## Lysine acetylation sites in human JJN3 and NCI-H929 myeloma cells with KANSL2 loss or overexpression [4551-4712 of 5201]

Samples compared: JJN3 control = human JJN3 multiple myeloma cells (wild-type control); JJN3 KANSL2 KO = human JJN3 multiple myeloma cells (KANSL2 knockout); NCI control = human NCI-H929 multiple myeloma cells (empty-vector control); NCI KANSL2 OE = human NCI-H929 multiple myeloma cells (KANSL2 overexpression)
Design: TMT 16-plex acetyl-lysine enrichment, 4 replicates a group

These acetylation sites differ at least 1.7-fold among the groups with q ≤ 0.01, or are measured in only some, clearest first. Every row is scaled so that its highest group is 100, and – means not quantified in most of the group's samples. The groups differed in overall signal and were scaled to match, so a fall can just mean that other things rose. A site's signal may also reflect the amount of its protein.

PDHX K194 (Pyruvate dehydrogenase protein X component, mitochondrial) [O00330] — JJN3 control = 90, JJN3 KANSL2 KO = 53, NCI control = 100, NCI KANSL2 OE = 97
OTUB1 K115 (Ubiquitin thioesterase OTUB1) [Q96FW1] — JJN3 control = 54, JJN3 KANSL2 KO = 59, NCI control = 100, NCI KANSL2 OE = 88
RPS27A K107 (Ubiquitin-ribosomal protein eS31 fusion protein) [P62979] — JJN3 control = 57, JJN3 KANSL2 KO = 54, NCI control = 79, NCI KANSL2 OE = 100
PSMB10 K236 (Proteasome subunit beta type-10) [P40306] — JJN3 control = 90, JJN3 KANSL2 KO = 100, NCI control = 55, NCI KANSL2 OE = 49
IMP3 K11 (U3 small nucleolar ribonucleoprotein protein IMP3) [Q9NV31] — JJN3 control = 61, JJN3 KANSL2 KO = 45, NCI control = 100, NCI KANSL2 OE = 94
ATP6V1G1 K75 (V-type proton ATPase subunit G 1) [O75348] — JJN3 control = 47, JJN3 KANSL2 KO = 44, NCI control = 100, NCI KANSL2 OE = 100
CORO1A/CORO1B K339 (Coronin-1A) [P31146] — JJN3 control = 64, JJN3 KANSL2 KO = 41, NCI control = 97, NCI KANSL2 OE = 100
HNRNPR K171 (Heterogeneous nuclear ribonucleoprotein R) [O43390] — JJN3 control = 92, JJN3 KANSL2 KO = 100, NCI control = 63, NCI KANSL2 OE = 53
FLNA K691 (Filamin-A) [P21333] — JJN3 control = 72, JJN3 KANSL2 KO = 100, NCI control = 39, NCI KANSL2 OE = 44
H2BC17/H2BC3/H2BC5/… K121 (Histone H2B type 1-O) [P23527] — JJN3 control = 56, JJN3 KANSL2 KO = 59, NCI control = 100, NCI KANSL2 OE = 94
CLASRP K600 (CLK4-associating serine/arginine rich protein) [Q8N2M8] — JJN3 control = 64, JJN3 KANSL2 KO = 100, NCI control = 42, NCI KANSL2 OE = 48
MDC1 K487 (Mediator of DNA damage checkpoint protein 1) [Q14676] — JJN3 control = 100, JJN3 KANSL2 KO = 71, NCI control = 58, NCI KANSL2 OE = 51
SF3A1 K531 (Splicing factor 3A subunit 1) [Q15459] — JJN3 control = 100, JJN3 KANSL2 KO = 97, NCI control = 56, NCI KANSL2 OE = 50
TIMM13 K64 (Mitochondrial import inner membrane translocase subunit Tim13) [Q9Y5L4] — JJN3 control = 58, JJN3 KANSL2 KO = 56, NCI control = 100, NCI KANSL2 OE = 88
AP3S2 K149 (AP-3 complex subunit sigma-2) [P59780] — JJN3 control = 47, JJN3 KANSL2 KO = 52, NCI control = 99, NCI KANSL2 OE = 100
BRF1 K590 (Transcription factor IIIB 90 kDa subunit) [Q92994] — JJN3 control = 100, JJN3 KANSL2 KO = 81, NCI control = 53, NCI KANSL2 OE = 60
ACLY K944 (ATP-citrate synthase) [P53396] — JJN3 control = 100, JJN3 KANSL2 KO = 87, NCI control = 56, NCI KANSL2 OE = 52
SPEN K1661 (Msx2-interacting protein) [Q96T58] — JJN3 control = 86, JJN3 KANSL2 KO = 100, NCI control = 52, NCI KANSL2 OE = 58
ATP5PO K176 (ATP synthase peripheral stalk subunit OSCP, mitochondrial) [P48047] — JJN3 control = 57, JJN3 KANSL2 KO = 70, NCI control = 100, NCI KANSL2 OE = 91
LIG1 K219 (DNA ligase 1) [P18858] — JJN3 control = 100, JJN3 KANSL2 KO = 95, NCI control = 43, NCI KANSL2 OE = 42
APIP K90 (Methylthioribulose-1-phosphate dehydratase) [Q96GX9] — JJN3 control = 71, JJN3 KANSL2 KO = 100, NCI control = 57, NCI KANSL2 OE = 57
SSB K360 (Lupus La protein) [P05455] — JJN3 control = 57, JJN3 KANSL2 KO = 100, NCI control = 61, NCI KANSL2 OE = 60
TUFM K364 (Elongation factor Tu, mitochondrial) [P49411] — JJN3 control = 97, JJN3 KANSL2 KO = 100, NCI control = 65, NCI KANSL2 OE = 50
DHRS4 K158 (Dehydrogenase/reductase SDR family member 4) [Q9BTZ2] — JJN3 control = 50, JJN3 KANSL2 KO = 61, NCI control = 100, NCI KANSL2 OE = 97
SPTAN1 K1141 (Spectrin alpha chain, non-erythrocytic 1) [Q13813] — JJN3 control = 52, JJN3 KANSL2 KO = 55, NCI control = 100, NCI KANSL2 OE = 79
CDC37 K154 (Hsp90 co-chaperone Cdc37) [Q16543] — JJN3 control = 76, JJN3 KANSL2 KO = 100, NCI control = 55, NCI KANSL2 OE = 61
HSP90AB1 K411 (Heat shock protein HSP 90-beta) [P08238] — JJN3 control = 100, JJN3 KANSL2 KO = 97, NCI control = 58, NCI KANSL2 OE = 59
OSBP K736 (Oxysterol-binding protein 1) [P22059] — JJN3 control = 46, JJN3 KANSL2 KO = 46, NCI control = 100, NCI KANSL2 OE = 85
NPM1 K212 (Nucleophosmin) [P06748] — JJN3 control = 76, JJN3 KANSL2 KO = 100, NCI control = 65, NCI KANSL2 OE = 54
SP100 K486 (Nuclear autoantigen Sp-100) [P23497] — JJN3 control = 100, JJN3 KANSL2 KO = 92, NCI control = 54, NCI KANSL2 OE = 63
EIF4A1/EIF4A2 K291 (Eukaryotic initiation factor 4A-I) [P60842] — JJN3 control = 100, JJN3 KANSL2 KO = 85, NCI control = 64, NCI KANSL2 OE = 52
BTAF1 K1374 (TATA-binding protein-associated factor 172) [O14981] — JJN3 control = 50, JJN3 KANSL2 KO = 52, NCI control = 96, NCI KANSL2 OE = 100
RBM14 K164 (RNA-binding protein 14) [Q96PK6] — JJN3 control = 84, JJN3 KANSL2 KO = 100, NCI control = 66, NCI KANSL2 OE = 57
KIF5B K726 (Kinesin-1 heavy chain) [P33176] — JJN3 control = 65, JJN3 KANSL2 KO = 57, NCI control = 60, NCI KANSL2 OE = 100
NOP58 K37 (Nucleolar protein 58) [Q9Y2X3] — JJN3 control = 46, JJN3 KANSL2 KO = 54, NCI control = 90, NCI KANSL2 OE = 100
KMT2C K3793 (Histone-lysine N-methyltransferase 2C) [Q8NEZ4] — JJN3 control = 79, JJN3 KANSL2 KO = 100, NCI control = 70, NCI KANSL2 OE = 53
WDR76 K10 (WD repeat-containing protein 76) [Q9H967] — JJN3 control = 100, JJN3 KANSL2 KO = 82, NCI control = 47, NCI KANSL2 OE = 73
KMT2C K2795 (Histone-lysine N-methyltransferase 2C) [Q8NEZ4] — JJN3 control = 51, JJN3 KANSL2 KO = 56, NCI control = 76, NCI KANSL2 OE = 100
ATXN7L2 K163 (Ataxin-7-like protein 2) [Q5T6C5] — JJN3 control = 94, JJN3 KANSL2 KO = 100, NCI control = 55, NCI KANSL2 OE = 68
ETFA K216 (Electron transfer flavoprotein subunit alpha, mitochondrial) [P13804] — JJN3 control = 100, JJN3 KANSL2 KO = 81, NCI control = 54, NCI KANSL2 OE = 54
TNRC18 K620 (Trinucleotide repeat-containing gene 18 protein) [O15417] — JJN3 control = 94, JJN3 KANSL2 KO = 100, NCI control = 54, NCI KANSL2 OE = 56
ANXA6 K406 (Annexin A6) [P08133] — JJN3 control = 88, JJN3 KANSL2 KO = 100, NCI control = 76, NCI KANSL2 OE = 56
ALDOA K108 (Fructose-bisphosphate aldolase A) [P04075] — JJN3 control = 86, JJN3 KANSL2 KO = 100, NCI control = 69, NCI KANSL2 OE = 56
ARID1A K1007 (AT-rich interactive domain-containing protein 1A) [O14497] — JJN3 control = 68, JJN3 KANSL2 KO = 100, NCI control = 47, NCI KANSL2 OE = 52
OXCT1 K173 (Succinyl-CoA:3-ketoacid coenzyme A transferase 1, mitochondrial) [P55809] — JJN3 control = 100, JJN3 KANSL2 KO = 94, NCI control = 51, NCI KANSL2 OE = 54
SDHB K158 (Succinate dehydrogenase [ubiquinone] iron-sulfur subunit, mitochondrial) [P21912] — JJN3 control = 66, JJN3 KANSL2 KO = 48, NCI control = 100, NCI KANSL2 OE = 75
TPR K1648 (Nucleoprotein TPR) [P12270] — JJN3 control = 90, JJN3 KANSL2 KO = 100, NCI control = 55, NCI KANSL2 OE = 56
NNT K279 (NAD(P) transhydrogenase, mitochondrial) [Q13423] — JJN3 control = 46, JJN3 KANSL2 KO = 54, NCI control = 94, NCI KANSL2 OE = 100
NSD3 K532 (Histone-lysine N-methyltransferase NSD3) [Q9BZ95] — JJN3 control = 100, JJN3 KANSL2 KO = 87, NCI control = 55, NCI KANSL2 OE = 74
CDK13 K677 (Cyclin-dependent kinase 13) [Q14004] — JJN3 control = 100, JJN3 KANSL2 KO = 96, NCI control = 56, NCI KANSL2 OE = 61
DHX15 K445 (ATP-dependent RNA helicase DHX15) [O43143] — JJN3 control = 55, JJN3 KANSL2 KO = 57, NCI control = 81, NCI KANSL2 OE = 100
RANBP2 K2279 (E3 SUMO-protein ligase RanBP2) [P49792] — JJN3 control = 47, JJN3 KANSL2 KO = 100, NCI control = 54, NCI KANSL2 OE = 47
GEMIN5 K533 (Gem-associated protein 5) [Q8TEQ6] — JJN3 control = 49, JJN3 KANSL2 KO = 55, NCI control = 97, NCI KANSL2 OE = 100
ATL2 K321 (Atlastin-2) [Q8NHH9] — JJN3 control = 46, JJN3 KANSL2 KO = 42, NCI control = 89, NCI KANSL2 OE = 100
CTDSPL2 K40 (CTD small phosphatase-like protein 2) [Q05D32] — JJN3 control = 84, JJN3 KANSL2 KO = 100, NCI control = 57, NCI KANSL2 OE = 53
CCT5 K496 (T-complex protein 1 subunit epsilon) [P48643] — JJN3 control = 51, JJN3 KANSL2 KO = 53, NCI control = 100, NCI KANSL2 OE = 93
BAZ1B K1137 (Tyrosine-protein kinase BAZ1B) [Q9UIG0] — JJN3 control = 44, JJN3 KANSL2 KO = 39, NCI control = 94, NCI KANSL2 OE = 100
ACAD10 K1052 (Acyl-CoA dehydrogenase family member 10) [Q6JQN1] — JJN3 control = 100, JJN3 KANSL2 KO = 83, NCI control = 69, NCI KANSL2 OE = 56
ISG20L2 K24 (Interferon-stimulated 20 kDa exonuclease-like 2) [Q9H9L3] — JJN3 control = 97, JJN3 KANSL2 KO = 100, NCI control = 52, NCI KANSL2 OE = 55
NIPSNAP1 K279 (Protein NipSnap homolog 1) [Q9BPW8] — JJN3 control = 60, JJN3 KANSL2 KO = 52, NCI control = 100, NCI KANSL2 OE = 78
ESCO2 K303 (N-acetyltransferase ESCO2) [Q56NI9] — JJN3 control = 63, JJN3 KANSL2 KO = 57, NCI control = 93, NCI KANSL2 OE = 100
NCOR2 K499 (Nuclear receptor corepressor 2) [C9J7T7] — JJN3 control = 77, JJN3 KANSL2 KO = 100, NCI control = 60, NCI KANSL2 OE = 56
HMGN3 K72 (High mobility group nucleosome-binding domain-containing protein 3) [Q15651] — JJN3 control = 59, JJN3 KANSL2 KO = 56, NCI control = 100, NCI KANSL2 OE = 77
ACO2 K411 (Aconitate hydratase, mitochondrial) [Q99798] — JJN3 control = 51, JJN3 KANSL2 KO = 42, NCI control = 100, NCI KANSL2 OE = 82
MBD3/MBD2 K109 (Methyl-CpG-binding domain protein 3) [O95983] — JJN3 control = 97, JJN3 KANSL2 KO = 100, NCI control = 66, NCI KANSL2 OE = 56
GNL3 K377 (Guanine nucleotide-binding protein-like 3) [Q9BVP2] — JJN3 control = 63, JJN3 KANSL2 KO = 55, NCI control = 79, NCI KANSL2 OE = 100
RNF214 K153 (RING finger protein 214) [Q8ND24] — JJN3 control = 48, JJN3 KANSL2 KO = 51, NCI control = 100, NCI KANSL2 OE = 96
TAF6 K132 (Transcription initiation factor TFIID subunit 6) [P49848] — JJN3 control = 100, JJN3 KANSL2 KO = 88, NCI control = 56, NCI KANSL2 OE = 66
DLD K440 (Dihydrolipoyl dehydrogenase, mitochondrial) [P09622] — JJN3 control = 100, JJN3 KANSL2 KO = 97, NCI control = 53, NCI KANSL2 OE = 52
HPRT1 K166 (Hypoxanthine-guanine phosphoribosyltransferase) [P00492] — JJN3 control = 56, JJN3 KANSL2 KO = 52, NCI control = 91, NCI KANSL2 OE = 100
KNOP1 K188 (Lysine-rich nucleolar protein 1) [Q1ED39] — JJN3 control = 83, JJN3 KANSL2 KO = 100, NCI control = 56, NCI KANSL2 OE = 69
SKIL K432 (Ski-like protein) [P12757] — JJN3 control = 52, JJN3 KANSL2 KO = 55, NCI control = 79, NCI KANSL2 OE = 100
AFF4 K572 (AF4/FMR2 family member 4) [Q9UHB7] — JJN3 control = 55, JJN3 KANSL2 KO = 60, NCI control = 100, NCI KANSL2 OE = 100
FAM184B K329 (Protein FAM184B) [Q9ULE4] — JJN3 control = 53, JJN3 KANSL2 KO = 49, NCI control = 70, NCI KANSL2 OE = 100
CHMP5 K33 (Charged multivesicular body protein 5) [Q9NZZ3] — JJN3 control = 55, JJN3 KANSL2 KO = 51, NCI control = 100, NCI KANSL2 OE = 88
TMPO K674 (Lamina-associated polypeptide 2, isoform alpha) [P42166] — JJN3 control = 56, JJN3 KANSL2 KO = 52, NCI control = 88, NCI KANSL2 OE = 100
NHERF1 K19 (Na(+)/H(+) exchange regulatory cofactor NHE-RF1) [O14745] — JJN3 control = 99, JJN3 KANSL2 KO = 100, NCI control = 63, NCI KANSL2 OE = 52
LIMD1 K51 (LIM domain-containing protein 1) [Q9UGP4] — JJN3 control = 100, JJN3 KANSL2 KO = 83, NCI control = 60, NCI KANSL2 OE = 57
BRD4 K346 (Bromodomain-containing protein 4) [O60885] — JJN3 control = 91, JJN3 KANSL2 KO = 100, NCI control = 55, NCI KANSL2 OE = 61
SEPT6 K379 (Septin-6) [B1AMS2] — JJN3 control = 87, JJN3 KANSL2 KO = 100, NCI control = 75, NCI KANSL2 OE = 55
TOP1 K669 (DNA topoisomerase 1) [P11387] — JJN3 control = 48, JJN3 KANSL2 KO = 55, NCI control = 100, NCI KANSL2 OE = 100
CORO1C K413 (Coronin-1C) [Q9ULV4] — JJN3 control = 100, JJN3 KANSL2 KO = 100, NCI control = 43, NCI KANSL2 OE = 45
TCOF1 K400 (Treacle protein) [Q13428] — JJN3 control = 78, JJN3 KANSL2 KO = 100, NCI control = 51, NCI KANSL2 OE = 53
UBTF K624 (Nucleolar transcription factor 1) [P17480] — JJN3 control = 51, JJN3 KANSL2 KO = 44, NCI control = 84, NCI KANSL2 OE = 100
RSF1 K828 (Remodeling and spacing factor 1) [Q96T23] — JJN3 control = 88, JJN3 KANSL2 KO = 100, NCI control = 59, NCI KANSL2 OE = 46
MED28 K106 (Mediator of RNA polymerase II transcription subunit 28) [Q9H204] — JJN3 control = 100, JJN3 KANSL2 KO = 93, NCI control = 59, NCI KANSL2 OE = 56
NELFE K95 (Negative elongation factor E) [P18615] — JJN3 control = 62, JJN3 KANSL2 KO = 100, NCI control = 57, NCI KANSL2 OE = 68
MOB3A K7 (MOB kinase activator 3A) [Q96BX8] — JJN3 control = 53, JJN3 KANSL2 KO = 56, NCI control = 100, NCI KANSL2 OE = 65
KMT2C K2836 (Histone-lysine N-methyltransferase 2C) [Q8NEZ4] — JJN3 control = 90, JJN3 KANSL2 KO = 100, NCI control = 63, NCI KANSL2 OE = 54
DAP3 K175 (Small ribosomal subunit protein mS29) [P51398] — JJN3 control = 100, JJN3 KANSL2 KO = 88, NCI control = 52, NCI KANSL2 OE = 55
PSMD14 K264 (26S proteasome non-ATPase regulatory subunit 14) [O00487] — JJN3 control = 61, JJN3 KANSL2 KO = 56, NCI control = 84, NCI KANSL2 OE = 100
H2AC20/H2AC21/H2AC6/… K37 (Histone H2A type 2-C) [Q16777] — JJN3 control = 45, JJN3 KANSL2 KO = 63, NCI control = 99, NCI KANSL2 OE = 100
ATRX K773 (Transcriptional regulator ATRX) [P46100] — JJN3 control = 100, JJN3 KANSL2 KO = 85, NCI control = 68, NCI KANSL2 OE = 56
SNRPD1 K44 (Small nuclear ribonucleoprotein Sm D1) [P62314] — JJN3 control = 57, JJN3 KANSL2 KO = 59, NCI control = 83, NCI KANSL2 OE = 100
PRPF40A K196 (Pre-mRNA-processing factor 40 homolog A) [O75400] — JJN3 control = 86, JJN3 KANSL2 KO = 100, NCI control = 48, NCI KANSL2 OE = 51
SMARCAD1 K780 (SWI/SNF-related matrix-associated actin-dependent regulator of chromatin subfamily A containing DEAD/H box 1) [Q9H4L7] — JJN3 control = 96, JJN3 KANSL2 KO = 100, NCI control = 47, NCI KANSL2 OE = 67
ZC3H7B K714 (Zinc finger CCCH domain-containing protein 7B) [Q9UGR2] — JJN3 control = 81, JJN3 KANSL2 KO = 100, NCI control = 54, NCI KANSL2 OE = 62
PSMC6 K314 (26S protease regulatory subunit 10B) [P62333] — JJN3 control = 66, JJN3 KANSL2 KO = 57, NCI control = 100, NCI KANSL2 OE = 94
BRD9 K468 (Bromodomain-containing protein 9) [Q9H8M2] — JJN3 control = 100, JJN3 KANSL2 KO = 99, NCI control = 55, NCI KANSL2 OE = 57
ACOT13 K13 (Acyl-coenzyme A thioesterase 13) [Q9NPJ3] — JJN3 control = 59, JJN3 KANSL2 KO = 56, NCI control = 93, NCI KANSL2 OE = 100
SRP68 K5 (Signal recognition particle subunit SRP68) [Q9UHB9] — JJN3 control = 100, JJN3 KANSL2 KO = 60, NCI control = 57, NCI KANSL2 OE = 50
SAFB2/SAFB K437 (Scaffold attachment factor B2) [Q14151] — JJN3 control = 56, JJN3 KANSL2 KO = 61, NCI control = 100, NCI KANSL2 OE = 98
TARS1 K694 (Threonine--tRNA ligase 1, cytoplasmic) [P26639] — JJN3 control = 58, JJN3 KANSL2 KO = 45, NCI control = 96, NCI KANSL2 OE = 100
PAGE5 K55 (P antigen family member 5) [Q96GU1] — JJN3 control = 40, JJN3 KANSL2 KO = –, NCI control = 100, NCI KANSL2 OE = 86
MCM6 K205 (DNA replication licensing factor MCM6) [Q14566] — JJN3 control = 69, JJN3 KANSL2 KO = 52, NCI control = 100, NCI KANSL2 OE = 100
ACO1 K386 (Cytoplasmic aconitate hydratase) [P21399] — JJN3 control = 71, JJN3 KANSL2 KO = 54, NCI control = 100, NCI KANSL2 OE = 98
YWHAQ K49 (14-3-3 protein theta) [P27348] — JJN3 control = 93, JJN3 KANSL2 KO = 100, NCI control = 54, NCI KANSL2 OE = 54
RNF14 K356 (E3 ubiquitin-protein ligase RNF14) [Q9UBS8] — JJN3 control = 65, JJN3 KANSL2 KO = 48, NCI control = 92, NCI KANSL2 OE = 100
BOD1L1 K3023 (Biorientation of chromosomes in cell division protein 1-like 1) [Q8NFC6] — JJN3 control = 100, JJN3 KANSL2 KO = 54, NCI control = 51, NCI KANSL2 OE = 49
NUMA1 K1511 (Nuclear mitotic apparatus protein 1) [Q14980] — JJN3 control = 83, JJN3 KANSL2 KO = 100, NCI control = 53, NCI KANSL2 OE = 59
ARID4B K773 (AT-rich interactive domain-containing protein 4B) [Q4LE39] — JJN3 control = 97, JJN3 KANSL2 KO = 100, NCI control = 58, NCI KANSL2 OE = 56
ARPC1B K307 (Actin-related protein 2/3 complex subunit 1B) [O15143] — JJN3 control = 100, JJN3 KANSL2 KO = 80, NCI control = 62, NCI KANSL2 OE = 52
FIS1 K89 (Mitochondrial fission 1 protein) [Q9Y3D6] — JJN3 control = 63, JJN3 KANSL2 KO = 48, NCI control = 86, NCI KANSL2 OE = 100
MIB1 K796 (E3 ubiquitin-protein ligase MIB1) [Q86YT6] — JJN3 control = 55, JJN3 KANSL2 KO = 43, NCI control = 100, NCI KANSL2 OE = 95
SEPT6 K196 (Septin-6) [B1AMS2] — JJN3 control = 53, JJN3 KANSL2 KO = 63, NCI control = 100, NCI KANSL2 OE = 92
MTLN K45 (Mitoregulin) [Q8NCU8] — JJN3 control = 57, JJN3 KANSL2 KO = 56, NCI control = 100, NCI KANSL2 OE = 89
NIPSNAP2 K148 (Protein NipSnap homolog 2) [O75323] — JJN3 control = 89, JJN3 KANSL2 KO = 100, NCI control = 63, NCI KANSL2 OE = 54
EIF2A K454 (Eukaryotic translation initiation factor 2A) [Q9BY44] — JJN3 control = 97, JJN3 KANSL2 KO = 100, NCI control = 39, NCI KANSL2 OE = 49
ASNS K168 (Asparagine synthetase [glutamine-hydrolyzing]) [P08243] — JJN3 control = 49, JJN3 KANSL2 KO = 58, NCI control = 100, NCI KANSL2 OE = 73
PPP1R12A K709 (Protein phosphatase 1 regulatory subunit 12A) [O14974] — JJN3 control = 100, JJN3 KANSL2 KO = 93, NCI control = 71, NCI KANSL2 OE = 58
NPM1 K206 (Nucleophosmin) [P06748] — JJN3 control = 62, JJN3 KANSL2 KO = 100, NCI control = 64, NCI KANSL2 OE = 50
HMGXB4 K221 (HMG domain-containing protein 4) [Q9UGU5] — JJN3 control = 100, JJN3 KANSL2 KO = 67, NCI control = 45, NCI KANSL2 OE = 51
DLD K420 (Dihydrolipoyl dehydrogenase, mitochondrial) [P09622] — JJN3 control = 100, JJN3 KANSL2 KO = 95, NCI control = 80, NCI KANSL2 OE = 55
CMAS K200 (N-acylneuraminate cytidylyltransferase) [Q8NFW8] — JJN3 control = 100, JJN3 KANSL2 KO = 82, NCI control = 59, NCI KANSL2 OE = 50
FKBP2 K30 (Peptidyl-prolyl cis-trans isomerase FKBP2) [P26885] — JJN3 control = 52, JJN3 KANSL2 KO = 57, NCI control = 100, NCI KANSL2 OE = 96
MINPP1 K263 (Multiple inositol polyphosphate phosphatase 1) [Q9UNW1] — JJN3 control = 64, JJN3 KANSL2 KO = 55, NCI control = 89, NCI KANSL2 OE = 100
HSPA8 K328 (Heat shock cognate 71 kDa protein) [P11142] — JJN3 control = 60, JJN3 KANSL2 KO = 54, NCI control = 98, NCI KANSL2 OE = 100
SLC35A4 K5 (SLC35A4 upstream open reading frame protein) [L0R6Q1] — JJN3 control = 54, JJN3 KANSL2 KO = 51, NCI control = 80, NCI KANSL2 OE = 100
ARPP19 K26 (cAMP-regulated phosphoprotein 19) [P56211] — JJN3 control = 90, JJN3 KANSL2 KO = 100, NCI control = 58, NCI KANSL2 OE = 50
ORC2 K278 (Origin recognition complex subunit 2) [Q13416] — JJN3 control = 69, JJN3 KANSL2 KO = 50, NCI control = 100, NCI KANSL2 OE = 92
SMC2 K804 (Structural maintenance of chromosomes protein 2) [O95347] — JJN3 control = 100, JJN3 KANSL2 KO = 88, NCI control = 66, NCI KANSL2 OE = 55
ZNF652 K249 (Zinc finger protein 652) [Q9Y2D9] — JJN3 control = 100, JJN3 KANSL2 KO = 91, NCI control = 51, NCI KANSL2 OE = 50
NUP205 K1742 (Nuclear pore complex protein Nup205) [Q92621] — JJN3 control = 70, JJN3 KANSL2 KO = 57, NCI control = 99, NCI KANSL2 OE = 100
ELL K337 (RNA polymerase II elongation factor ELL) [P55199] — JJN3 control = 83, JJN3 KANSL2 KO = 100, NCI control = 54, NCI KANSL2 OE = 54
SF3A3 K219 (Splicing factor 3A subunit 3) [Q12874] — JJN3 control = 58, JJN3 KANSL2 KO = 65, NCI control = 100, NCI KANSL2 OE = 85
TTC1 K152 (Tetratricopeptide repeat protein 1) [Q99614] — JJN3 control = 50, JJN3 KANSL2 KO = 61, NCI control = 96, NCI KANSL2 OE = 100
MYO6 K736 (Unconventional myosin-VI) [Q9UM54] — JJN3 control = 76, JJN3 KANSL2 KO = 57, NCI control = 94, NCI KANSL2 OE = 100
PHF3 K566 (PHD finger protein 3) [Q92576] — JJN3 control = 100, JJN3 KANSL2 KO = 50, NCI control = 45, NCI KANSL2 OE = 53
PHPT1 K66 (14 kDa phosphohistidine phosphatase) [Q9NRX4] — JJN3 control = 65, JJN3 KANSL2 KO = 38, NCI control = 100, NCI KANSL2 OE = 80
PML K380 (Protein PML) [P29590] — JJN3 control = 59, JJN3 KANSL2 KO = 56, NCI control = 100, NCI KANSL2 OE = 89
GOLGA4 K1337 (Golgin subfamily A member 4) [Q13439] — JJN3 control = 70, JJN3 KANSL2 KO = 100, NCI control = 55, NCI KANSL2 OE = 51
GNPDA1 K279 (Glucosamine-6-phosphate deaminase 1) [P46926] — JJN3 control = 54, JJN3 KANSL2 KO = 45, NCI control = 100, NCI KANSL2 OE = 86
TERF2IP K228 (Telomeric repeat-binding factor 2-interacting protein 1) [Q9NYB0] — JJN3 control = 83, JJN3 KANSL2 KO = 100, NCI control = 42, NCI KANSL2 OE = 47
LETM1 K732 (Mitochondrial proton/calcium exchanger protein) [O95202] — JJN3 control = 60, JJN3 KANSL2 KO = 53, NCI control = 100, NCI KANSL2 OE = 91
GRPEL1 K77 (GrpE protein homolog 1, mitochondrial) [Q9HAV7] — JJN3 control = 57, JJN3 KANSL2 KO = 67, NCI control = 86, NCI KANSL2 OE = 100
DENR K93 (Density-regulated protein) [O43583] — JJN3 control = 46, JJN3 KANSL2 KO = 62, NCI control = 100, NCI KANSL2 OE = 92
FTSJ3 K746 (pre-rRNA 2'-O-ribose RNA methyltransferase FTSJ3) [Q8IY81] — JJN3 control = 55, JJN3 KANSL2 KO = 78, NCI control = 100, NCI KANSL2 OE = 96
POU2AF1 K5 (POU domain class 2-associating factor 1) [Q16633] — JJN3 control = 100, JJN3 KANSL2 KO = 94, NCI control = 59, NCI KANSL2 OE = 57
RBBP6 K1441 (E3 ubiquitin-protein ligase RBBP6) [Q7Z6E9] — JJN3 control = 100, JJN3 KANSL2 KO = 81, NCI control = 54, NCI KANSL2 OE = 58
ACIN1 K506 (Apoptotic chromatin condensation inducer in the nucleus) [Q9UKV3] — JJN3 control = 100, JJN3 KANSL2 KO = 82, NCI control = 56, NCI KANSL2 OE = 57
GLOD4 K181 (Glyoxalase domain-containing protein 4) [Q9HC38] — JJN3 control = 84, JJN3 KANSL2 KO = 100, NCI control = 55, NCI KANSL2 OE = 52
EEF1G K219 (Elongation factor 1-gamma) [P26641] — JJN3 control = 45, JJN3 KANSL2 KO = 49, NCI control = 93, NCI KANSL2 OE = 100
PFDN4 K6 (Prefoldin subunit 4) [Q9NQP4] — JJN3 control = 48, JJN3 KANSL2 KO = 56, NCI control = 100, NCI KANSL2 OE = 86
INO80D K525 (INO80 complex subunit D) [Q53TQ3] — JJN3 control = 100, JJN3 KANSL2 KO = 74, NCI control = 63, NCI KANSL2 OE = 39
CCT6A K41 (T-complex protein 1 subunit zeta) [P40227] — JJN3 control = 79, JJN3 KANSL2 KO = 100, NCI control = 52, NCI KANSL2 OE = 63
ANXA11 K315 (Annexin A11) [P50995] — JJN3 control = 80, JJN3 KANSL2 KO = 100, NCI control = 56, NCI KANSL2 OE = 62
CREBL2 K10 (cAMP-responsive element-binding protein-like 2) [O60519] — JJN3 control = 100, JJN3 KANSL2 KO = 51, NCI control = 96, NCI KANSL2 OE = 96
PPIB K195 (Peptidyl-prolyl cis-trans isomerase B) [P23284] — JJN3 control = 57, JJN3 KANSL2 KO = 51, NCI control = 100, NCI KANSL2 OE = 88
MCM6 K197 (DNA replication licensing factor MCM6) [Q14566] — JJN3 control = 70, JJN3 KANSL2 KO = 58, NCI control = 96, NCI KANSL2 OE = 100
LARP1B K385 (La-related protein 1B) [Q659C4] — JJN3 control = 100, JJN3 KANSL2 KO = 95, NCI control = 55, NCI KANSL2 OE = 55
RGS10 K173 (Regulator of G-protein signaling 10) [O43665] — JJN3 control = 57, JJN3 KANSL2 KO = 100, NCI control = 43, NCI KANSL2 OE = 51
STAU1 K155 (Double-stranded RNA-binding protein Staufen homolog 1) [O95793] — JJN3 control = 99, JJN3 KANSL2 KO = 100, NCI control = 50, NCI KANSL2 OE = 53